## Phosphorylation sites in isolated mouse pancreatic islets after brief acetylcholine or norepinephrine exposure

Pancreatic islets were isolated from mice and kept untreated or exposed in vitro for 30 minutes to acetylcholine or norepinephrine. Phosphopeptides were then enriched with titanium dioxide from tandem mass tag–labelled digests. Acetylcholine is the parasympathetic transmitter; on beta cells it acts mainly through Gq-coupled M3 muscarinic receptors and potentiates insulin release. Norepinephrine is the sympathetic transmitter; it acts largely through Gi/o-coupled alpha2-adrenergic receptors and suppresses insulin secretion.

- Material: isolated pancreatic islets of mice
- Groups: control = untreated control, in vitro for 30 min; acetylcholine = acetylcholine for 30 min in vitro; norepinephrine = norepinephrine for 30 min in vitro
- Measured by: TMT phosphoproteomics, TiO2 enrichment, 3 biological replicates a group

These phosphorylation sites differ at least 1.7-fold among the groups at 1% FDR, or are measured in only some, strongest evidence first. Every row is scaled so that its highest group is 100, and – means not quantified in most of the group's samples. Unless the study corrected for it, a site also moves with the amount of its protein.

Gnao1 S29 [P18872]: control = 8, acetylcholine = 9, norepinephrine = 100; Afdn S188 [Q9QZQ1]: control = 18, acetylcholine = 21, norepinephrine = 100; Gnai2 S16 [P08752]: control = 25, acetylcholine = 21, norepinephrine = 100; Arcn1 S259 [Q5XJY5]: control = 100, acetylcholine = 70, norepinephrine = 30; Rpl4 T412 [Q9D8E6]: control = 32, acetylcholine = 100, norepinephrine = 35; Cadps S259 [Q80TJ1]: control = 30, acetylcholine = 100, norepinephrine = 39; Rpl4 T411 [Q9D8E6]: control = 33, acetylcholine = 100, norepinephrine = 37; Dis3l2 S192 [Q8CI75]: control = 100, acetylcholine = 74, norepinephrine = 41; Bod1l S1011 [E9Q6J5]: control = 37, acetylcholine = 100, norepinephrine = 41; Sfr1 S139 [Q8BP27]: control = 38, acetylcholine = 100, norepinephrine = 50; Eloa S424 [Q8CB77]: control = 33, acetylcholine = 100, norepinephrine = 41; Pde4c S4 [Q3UEI1]: control = 59, acetylcholine = 100, norepinephrine = 32; Nelfe S37 [P19426]: control = 39, acetylcholine = 100, norepinephrine = 49; Deptor S252 [Q570Y9]: control = 100, acetylcholine = 78, norepinephrine = 43; Sec22b S137 [O08547]: control = 100, acetylcholine = 79, norepinephrine = 44; Eloa T425 [Q8CB77]: control = 37, acetylcholine = 100, norepinephrine = 42.
Atp1a1 S16 [Q8VDN2]: control = 51, acetylcholine = 44, norepinephrine = 100; Gpsm1 S567 [Q6IR34]: control = 100, acetylcholine = 70, norepinephrine = 43; Pcnp S87 [Q6P8I4]: control = 100, acetylcholine = 66, norepinephrine = 43; Arhgap35 S1150 [Q91YM2]: control = 100, acetylcholine = 77, norepinephrine = 45; Nelfe S36 [P19426]: control = 45, acetylcholine = 100, norepinephrine = 48; Pcm1 S1280 [Q9R0L6]: control = 100, acetylcholine = 72, norepinephrine = 46; Dis3l2 S194 [Q8CI75]: control = 100, acetylcholine = 77, norepinephrine = 44; C2cd2l S426 [Q80X80]: control = 100, acetylcholine = 79, norepinephrine = 44; Scyl2 S677 [Q8CFE4]: control = 100, acetylcholine = 88, norepinephrine = 50; Arhgap35 S1153 [Q91YM2]: control = 100, acetylcholine = 84, norepinephrine = 49; Larp4b S651 [Q6A0A2]: control = 100, acetylcholine = 89, norepinephrine = 54; Vps50 S595 [Q8CI71]: control = 100, acetylcholine = 75, norepinephrine = 47; Acin1 T830 [Q9JIX8]: control = 100, acetylcholine = 75, norepinephrine = 51; Pcm1 S1284 [Q9R0L6]: control = 100, acetylcholine = 76, norepinephrine = 51; Pcm1 S1287 [Q9R0L6]: control = 100, acetylcholine = 74, norepinephrine = 51; Gramd2b S113 [Q6PEM6]: control = 100, acetylcholine = 82, norepinephrine = 51.
Maco1 S244 [Q7TQE6]: control = 100, acetylcholine = 83, norepinephrine = 51; Arfgef2 S1031 [A2A5R2]: control = 100, acetylcholine = 75, norepinephrine = 51; Thrap3 S743 [Q569Z6]: control = 50, acetylcholine = 55, norepinephrine = 100; Arfgef1 T1078 [G3X9K3]: control = 100, acetylcholine = 77, norepinephrine = 53; Limch1 T255 [Q3UH68]: control = 100, acetylcholine = 77, norepinephrine = 53; Triqk S7 [B2B9E1]: control = 100, acetylcholine = 70, norepinephrine = 55; Farp1 T24 [F8VPU2]: control = 100, acetylcholine = 97, norepinephrine = 54; Pcm1 S1301 [Q9R0L6]: control = 100, acetylcholine = 83, norepinephrine = 55; Gpsm1 S570 [Q6IR34]: control = 92, acetylcholine = 100, norepinephrine = 51; Rpl19 T187 [P84099]: control = 54, acetylcholine = 100, norepinephrine = 61; Pbrm1 S948 [Q8BSQ9]: control = 56, acetylcholine = 100, norepinephrine = 56; Cdk16 S110 [Q04735]: control = 91, acetylcholine = 100, norepinephrine = 57; Slc9a7 S694 [Q8BLV3]: control = 98, acetylcholine = 100, norepinephrine = 58; Pde3b S296 [Q61409]: control = 100, acetylcholine = 99, norepinephrine = 58; Pbrm1 T946 [Q8BSQ9]: control = 62, acetylcholine = 100, norepinephrine = 57; Scamp3 S87 [O35609]: control = 100, acetylcholine = 79, norepinephrine = 55.
Gjd2 S306 [O54851]: control = 100, acetylcholine = 75, norepinephrine = 52; Smarcad1 S79 [Q04692]: control = 100, acetylcholine = 80, norepinephrine = 56; Optn S345 [Q8K3K8]: control = 100, acetylcholine = 98, norepinephrine = 54; Mapt S506 [P10637]: control = 100, acetylcholine = 88, norepinephrine = 56; Prrc2b S1070 [Q7TPM1]: control = 100, acetylcholine = 85, norepinephrine = 57; Gprasp1 T827 [Q5U4C1]: control = 100, acetylcholine = 79, norepinephrine = 56; Rbm17 S169 [Q8JZX4]: control = 100, acetylcholine = 92, norepinephrine = 57; Phldb2 S44 [Q8K1N2]: control = 100, acetylcholine = 71, norepinephrine = 56; Acly S455 [Q91V92]: control = 100, acetylcholine = 81, norepinephrine = 57.

Several sites that peak after norepinephrine are on proteins of G-protein signalling, including the Go alpha subunit Gnao1 (S29) and the Gi alpha-2 subunit Gnai2 (S16), along with S16 of the sodium pump subunit Atp1a1. Acetylcholine most strongly raises S259 of Cadps, a calcium-dependent activator of dense-core vesicle exocytosis. These are site-level signals that were not corrected for the abundance of each protein.